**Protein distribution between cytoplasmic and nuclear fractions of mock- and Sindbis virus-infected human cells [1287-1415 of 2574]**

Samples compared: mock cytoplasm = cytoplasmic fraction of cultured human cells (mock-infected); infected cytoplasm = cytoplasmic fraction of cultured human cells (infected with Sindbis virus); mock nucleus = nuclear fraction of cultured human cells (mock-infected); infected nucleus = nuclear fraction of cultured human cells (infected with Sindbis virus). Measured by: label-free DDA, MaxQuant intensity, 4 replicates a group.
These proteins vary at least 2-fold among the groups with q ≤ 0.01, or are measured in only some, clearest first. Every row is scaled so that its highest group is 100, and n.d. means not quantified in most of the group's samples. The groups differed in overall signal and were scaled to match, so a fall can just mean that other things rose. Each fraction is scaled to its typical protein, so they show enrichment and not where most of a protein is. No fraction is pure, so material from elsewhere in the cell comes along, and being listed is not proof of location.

KIF2A [O00139]: mock cytoplasm = 21, infected cytoplasm = 24, mock nucleus = 93, infected nucleus = 100; MDH2 [P40926]: mock cytoplasm = 100, infected cytoplasm = 70, mock nucleus = 14, infected nucleus = 11; SCAMP3 [O14828]: mock cytoplasm = 100, infected cytoplasm = 97, mock nucleus = 18, infected nucleus = 8; PYCR2 [Q96C36]: mock cytoplasm = 36, infected cytoplasm = 16, mock nucleus = 100, infected nucleus = 67; NFS1 [Q9Y697]: mock cytoplasm = 100, infected cytoplasm = 58, mock nucleus = 10, infected nucleus = n.d.; CRKL [P46109]: mock cytoplasm = 75, infected cytoplasm = 100, mock nucleus = 18, infected nucleus = 16; DFFA [O00273]: mock cytoplasm = 81, infected cytoplasm = 100, mock nucleus = 9, infected nucleus = 11; TIMM8B [Q9Y5J9]: mock cytoplasm = 51, infected cytoplasm = 8, mock nucleus = 100, infected nucleus = 21; SMNDC1 [O75940]: mock cytoplasm = 9, infected cytoplasm = 9, mock nucleus = 100, infected nucleus = 67; NCR3LG1 [Q68D85]: mock cytoplasm = 9, infected cytoplasm = 9, mock nucleus = 100, infected nucleus = 26; HSPA4 [P34932]: mock cytoplasm = 87, infected cytoplasm = 100, mock nucleus = 19, infected nucleus = 19; TUBA1B/TUBA4A [P68363]: mock cytoplasm = 76, infected cytoplasm = 100, mock nucleus = 19, infected nucleus = 20; CSK [P41240]: mock cytoplasm = 100, infected cytoplasm = 98, mock nucleus = 18, infected nucleus = 5; PRIM1 [P49642]: mock cytoplasm = 100, infected cytoplasm = 80, mock nucleus = 36, infected nucleus = 9; PDIA3 [P30101]: mock cytoplasm = 100, infected cytoplasm = 97, mock nucleus = 21, infected nucleus = 14; PIBF1 [Q8WXW3]: mock cytoplasm = 5, infected cytoplasm = n.d., mock nucleus = 100, infected nucleus = n.d.; TUFM [P49411]: mock cytoplasm = 100, infected cytoplasm = 93, mock nucleus = 19, infected nucleus = 14; PRDX6 [P30041]: mock cytoplasm = 85, infected cytoplasm = 100, mock nucleus = 14, infected nucleus = 14; PFDN2 [Q9UHV9]: mock cytoplasm = 81, infected cytoplasm = 100, mock nucleus = 16, infected nucleus = 6; PRDX2 [P32119]: mock cytoplasm = 86, infected cytoplasm = 100, mock nucleus = 9, infected nucleus = 14; DOCK7 [Q96N67]: mock cytoplasm = 14, infected cytoplasm = 12, mock nucleus = 32, infected nucleus = 100; HDAC2 [Q92769]: mock cytoplasm = 28, infected cytoplasm = 21, mock nucleus = 100, infected nucleus = 98; PSMD8 [P48556]: mock cytoplasm = 77, infected cytoplasm = 100, mock nucleus = 14, infected nucleus = 12; NXT1 [Q9UKK6]: mock cytoplasm = 5, infected cytoplasm = n.d., mock nucleus = 100, infected nucleus = 72; ACTB [P60709]: mock cytoplasm = 19, infected cytoplasm = 24, mock nucleus = 54, infected nucleus = 100; RAB1A [P62820]: mock cytoplasm = 84, infected cytoplasm = 100, mock nucleus = 8, infected nucleus = n.d.; TTLL12 [Q14166]: mock cytoplasm = 76, infected cytoplasm = 100, mock nucleus = 11, infected nucleus = 15; GNA11 [P29992]: mock cytoplasm = 17, infected cytoplasm = 16, mock nucleus = 97, infected nucleus = 100; DNMT1 [P26358]: mock cytoplasm = 26, infected cytoplasm = 23, mock nucleus = 100, infected nucleus = 81; NCKAP1 [Q9Y2A7]: mock cytoplasm = 79, infected cytoplasm = 100, mock nucleus = 9, infected nucleus = 15.
PSMD6 [Q15008]: mock cytoplasm = 87, infected cytoplasm = 100, mock nucleus = 17, infected nucleus = 17; ABT1 [Q9ULW3]: mock cytoplasm = n.d., infected cytoplasm = n.d., mock nucleus = 100, infected nucleus = 7; PSMA2 [P25787]: mock cytoplasm = 96, infected cytoplasm = 100, mock nucleus = 15, infected nucleus = 12; ARRB2 [P32121]: mock cytoplasm = 16, infected cytoplasm = 26, mock nucleus = 93, infected nucleus = 100; PRDX1 [Q06830]: mock cytoplasm = 89, infected cytoplasm = 100, mock nucleus = 19, infected nucleus = 20; ZC3H7B [Q9UGR2]: mock cytoplasm = 5, infected cytoplasm = 8, mock nucleus = 32, infected nucleus = 100; MTPAP [Q9NVV4]: mock cytoplasm = 11, infected cytoplasm = 8, mock nucleus = 78, infected nucleus = 100; PSMD1 [Q99460]: mock cytoplasm = 80, infected cytoplasm = 100, mock nucleus = 19, infected nucleus = 25; POFUT1 [Q9H488]: mock cytoplasm = 93, infected cytoplasm = 100, mock nucleus = 15, infected nucleus = 7; SBDS [Q9Y3A5]: mock cytoplasm = 72, infected cytoplasm = 100, mock nucleus = 13, infected nucleus = 17; TUBB [P07437]: mock cytoplasm = 90, infected cytoplasm = 100, mock nucleus = 19, infected nucleus = 17; MICU1 [Q9BPX6]: mock cytoplasm = 14, infected cytoplasm = 11, mock nucleus = 100, infected nucleus = 42; AP3D1 [O14617]: mock cytoplasm = 86, infected cytoplasm = 100, mock nucleus = 23, infected nucleus = 13; LSM3 [P62310]: mock cytoplasm = 21, infected cytoplasm = 21, mock nucleus = 100, infected nucleus = 61; MORF4L1 [Q9UBU8]: mock cytoplasm = 9, infected cytoplasm = n.d., mock nucleus = 100, infected nucleus = 45; ATG4B [Q9Y4P1]: mock cytoplasm = 52, infected cytoplasm = 100, mock nucleus = 19, infected nucleus = 6; RPL10A [P62906]: mock cytoplasm = 18, infected cytoplasm = 28, mock nucleus = 82, infected nucleus = 100; PPP1R12A [O14974]: mock cytoplasm = 16, infected cytoplasm = 14, mock nucleus = 43, infected nucleus = 100; RASAL2 [Q9UJF2]: mock cytoplasm = 98, infected cytoplasm = 100, mock nucleus = 12, infected nucleus = 10; MYDGF [Q969H8]: mock cytoplasm = 93, infected cytoplasm = 100, mock nucleus = 15, infected nucleus = 10; SRP72 [O76094]: mock cytoplasm = 91, infected cytoplasm = 100, mock nucleus = 28, infected nucleus = 8; SCRN1 [Q12765]: mock cytoplasm = 84, infected cytoplasm = 100, mock nucleus = n.d., infected nucleus = 5; MCM7 [P33993]: mock cytoplasm = 22, infected cytoplasm = 21, mock nucleus = 88, infected nucleus = 100; AP3B1 [O00203]: mock cytoplasm = 82, infected cytoplasm = 100, mock nucleus = 11, infected nucleus = 9; SPATS2L [Q9NUQ6]: mock cytoplasm = 7, infected cytoplasm = 14, mock nucleus = 68, infected nucleus = 100; BZW1 [Q7L1Q6]: mock cytoplasm = 83, infected cytoplasm = 100, mock nucleus = 14, infected nucleus = 8; TLE3 [Q04726]: mock cytoplasm = 100, infected cytoplasm = 94, mock nucleus = 13, infected nucleus = 7; PFN1 [P07737]: mock cytoplasm = 84, infected cytoplasm = 100, mock nucleus = 20, infected nucleus = 20; TOMM34 [Q15785]: mock cytoplasm = 95, infected cytoplasm = 100, mock nucleus = 19, infected nucleus = 13; ARHGEF1 [Q92888]: mock cytoplasm = 100, infected cytoplasm = 88, mock nucleus = n.d., infected nucleus = 4.
ACADSB [P45954]: mock cytoplasm = 100, infected cytoplasm = 98, mock nucleus = 7, infected nucleus = n.d.; MAP1S [Q66K74]: mock cytoplasm = 91, infected cytoplasm = 100, mock nucleus = 12, infected nucleus = 28; GLO1 [Q04760]: mock cytoplasm = 100, infected cytoplasm = 91, mock nucleus = 19, infected nucleus = 29; FBXO28 [Q9NVF7]: mock cytoplasm = n.d., infected cytoplasm = n.d., mock nucleus = 100, infected nucleus = 8; SPATS2 [Q86XZ4]: mock cytoplasm = 11, infected cytoplasm = 13, mock nucleus = 59, infected nucleus = 100; SAR1A [Q9NR31]: mock cytoplasm = 82, infected cytoplasm = 100, mock nucleus = 15, infected nucleus = 16; SHMT1 [P34896]: mock cytoplasm = 76, infected cytoplasm = 100, mock nucleus = 9, infected nucleus = n.d.; SUCLG2 [Q96I99]: mock cytoplasm = 80, infected cytoplasm = 100, mock nucleus = 9, infected nucleus = 14; PGLS [O95336]: mock cytoplasm = 82, infected cytoplasm = 100, mock nucleus = 5, infected nucleus = n.d.; AAGAB [Q6PD74]: mock cytoplasm = 12, infected cytoplasm = 21, mock nucleus = 100, infected nucleus = 74; TECR [Q9NZ01]: mock cytoplasm = 91, infected cytoplasm = 100, mock nucleus = 25, infected nucleus = 15; BAG3 [O95817]: mock cytoplasm = 100, infected cytoplasm = 65, mock nucleus = 8, infected nucleus = n.d.; CORO1B [Q9BR76]: mock cytoplasm = 12, infected cytoplasm = 10, mock nucleus = 58, infected nucleus = 100; KDM5B [Q9UGL1]: mock cytoplasm = n.d., infected cytoplasm = 8, mock nucleus = 100, infected nucleus = n.d.; NIPSNAP1 [Q9BPW8]: mock cytoplasm = 97, infected cytoplasm = 100, mock nucleus = 13, infected nucleus = 11; RPLP0/RPLP0P6 [P05388]: mock cytoplasm = 21, infected cytoplasm = 41, mock nucleus = 69, infected nucleus = 100; MIX23 [Q4VC31]: mock cytoplasm = 78, infected cytoplasm = 100, mock nucleus = 14, infected nucleus = 12; SRBD1 [Q8N5C6]: mock cytoplasm = 8, infected cytoplasm = 10, mock nucleus = 96, infected nucleus = 100; ALDOC [P09972]: mock cytoplasm = 83, infected cytoplasm = 100, mock nucleus = 18, infected nucleus = 14; TUBB4B [P68371]: mock cytoplasm = 84, infected cytoplasm = 100, mock nucleus = 17, infected nucleus = 17; CKMT1A [P12532]: mock cytoplasm = 96, infected cytoplasm = 100, mock nucleus = 19, infected nucleus = 23; DLG1 [Q12959]: mock cytoplasm = 13, infected cytoplasm = 13, mock nucleus = 87, infected nucleus = 100; MTMR2 [Q13614]: mock cytoplasm = 7, infected cytoplasm = n.d., mock nucleus = 100, infected nucleus = 24; SACM1L [Q9NTJ5]: mock cytoplasm = 100, infected cytoplasm = 95, mock nucleus = 7, infected nucleus = 19; CASP3 [P42574]: mock cytoplasm = 71, infected cytoplasm = 100, mock nucleus = 10, infected nucleus = n.d.; NFYB [P25208]: mock cytoplasm = 11, infected cytoplasm = 18, mock nucleus = 83, infected nucleus = 100; UFD1 [Q92890]: mock cytoplasm = 100, infected cytoplasm = 93, mock nucleus = 13, infected nucleus = 20; YBX3 [P16989]: mock cytoplasm = 25, infected cytoplasm = 31, mock nucleus = 46, infected nucleus = 100; ENO1 [P06733]: mock cytoplasm = 86, infected cytoplasm = 100, mock nucleus = 16, infected nucleus = 15; RPP25L [Q8N5L8]: mock cytoplasm = 10, infected cytoplasm = 5, mock nucleus = 100, infected nucleus = 21.
LTV1 [Q96GA3]: mock cytoplasm = 100, infected cytoplasm = 52, mock nucleus = 14, infected nucleus = 40; PSMD9 [O00233]: mock cytoplasm = 100, infected cytoplasm = 75, mock nucleus = 20, infected nucleus = 11; HYPK [Q9NX55]: mock cytoplasm = 87, infected cytoplasm = 100, mock nucleus = 22, infected nucleus = 10; UFM1 [P61960]: mock cytoplasm = 90, infected cytoplasm = 100, mock nucleus = 14, infected nucleus = 14; FDPS [P14324]: mock cytoplasm = 87, infected cytoplasm = 100, mock nucleus = 13, infected nucleus = 9; RAP2C [Q9Y3L5]: mock cytoplasm = 20, infected cytoplasm = 14, mock nucleus = 94, infected nucleus = 100; TMEM165 [Q9HC07]: mock cytoplasm = 100, infected cytoplasm = 71, mock nucleus = 14, infected nucleus = 12; ZNF830 [Q96NB3]: mock cytoplasm = 9, infected cytoplasm = 5, mock nucleus = 100, infected nucleus = 57; ARL8B [Q9NVJ2]: mock cytoplasm = 100, infected cytoplasm = 85, mock nucleus = 8, infected nucleus = 16; G3BP1 [Q13283]: mock cytoplasm = 19, infected cytoplasm = 21, mock nucleus = 42, infected nucleus = 100; IMPDH1 [P20839]: mock cytoplasm = 77, infected cytoplasm = 100, mock nucleus = 15, infected nucleus = 23; RTN3 [O95197]: mock cytoplasm = 100, infected cytoplasm = 82, mock nucleus = 14, infected nucleus = 15; EEF1B2 [P24534]: mock cytoplasm = 79, infected cytoplasm = 100, mock nucleus = 21, infected nucleus = 23; ENSA [O43768]: mock cytoplasm = 92, infected cytoplasm = 100, mock nucleus = 16, infected nucleus = 11; AGPS [O00116]: mock cytoplasm = 89, infected cytoplasm = 100, mock nucleus = 11, infected nucleus = 14; PPP1R2/PPP1R2B [P41236]: mock cytoplasm = 100, infected cytoplasm = 47, mock nucleus = 8, infected nucleus = 13; UBE4B [O95155]: mock cytoplasm = 100, infected cytoplasm = 93, mock nucleus = n.d., infected nucleus = 11; UFC1 [Q9Y3C8]: mock cytoplasm = 84, infected cytoplasm = 100, mock nucleus = 5, infected nucleus = n.d.; MCM3 [P25205]: mock cytoplasm = 9, infected cytoplasm = 8, mock nucleus = 40, infected nucleus = 100; LAMP1 [P11279]: mock cytoplasm = 99, infected cytoplasm = 100, mock nucleus = 17, infected nucleus = 19; DHX16 [O60231]: mock cytoplasm = 11, infected cytoplasm = 12, mock nucleus = 100, infected nucleus = 60; UBE2S [Q16763]: mock cytoplasm = 100, infected cytoplasm = 19, mock nucleus = 27, infected nucleus = 11; EBP [Q15125]: mock cytoplasm = 87, infected cytoplasm = 100, mock nucleus = 26, infected nucleus = 16; PSMA1 [P25786]: mock cytoplasm = 89, infected cytoplasm = 100, mock nucleus = 17, infected nucleus = 16; FAM98A [Q8NCA5]: mock cytoplasm = 23, infected cytoplasm = 34, mock nucleus = 73, infected nucleus = 100; SSBP1 [Q04837]: mock cytoplasm = 21, infected cytoplasm = 19, mock nucleus = 51, infected nucleus = 100; PSMA5 [P28066]: mock cytoplasm = 100, infected cytoplasm = 90, mock nucleus = 19, infected nucleus = 14; APOBEC3C/APOBEC3F/APOBEC3D [Q9NRW3]: mock cytoplasm = 6, infected cytoplasm = n.d., mock nucleus = 100, infected nucleus = 93; PARK7 [Q99497]: mock cytoplasm = 78, infected cytoplasm = 100, mock nucleus = 16, infected nucleus = 13; PPP3CA/PPP3CB [Q08209]: mock cytoplasm = 100, infected cytoplasm = 84, mock nucleus = 10, infected nucleus = 12.
HSPA4L [O95757]: mock cytoplasm = 89, infected cytoplasm = 100, mock nucleus = 19, infected nucleus = 22; AK2 [P54819]: mock cytoplasm = 100, infected cytoplasm = 90, mock nucleus = 16, infected nucleus = 16; USP10 [Q14694]: mock cytoplasm = 17, infected cytoplasm = 25, mock nucleus = 41, infected nucleus = 100; UGGT1 [Q9NYU2]: mock cytoplasm = 84, infected cytoplasm = 100, mock nucleus = 6, infected nucleus = 8; CRYZ [Q08257]: mock cytoplasm = 100, infected cytoplasm = 91, mock nucleus = 10, infected nucleus = 19; YARS2 [Q9Y2Z4]: mock cytoplasm = 91, infected cytoplasm = 100, mock nucleus = 25, infected nucleus = 8; RAB8A [P61006]: mock cytoplasm = 85, infected cytoplasm = 100, mock nucleus = 11, infected nucleus = 4; CCT6A [P40227]: mock cytoplasm = 86, infected cytoplasm = 100, mock nucleus = 29, infected nucleus = 16; POLA1 [P09884]: mock cytoplasm = 100, infected cytoplasm = 87, mock nucleus = 22, infected nucleus = 10.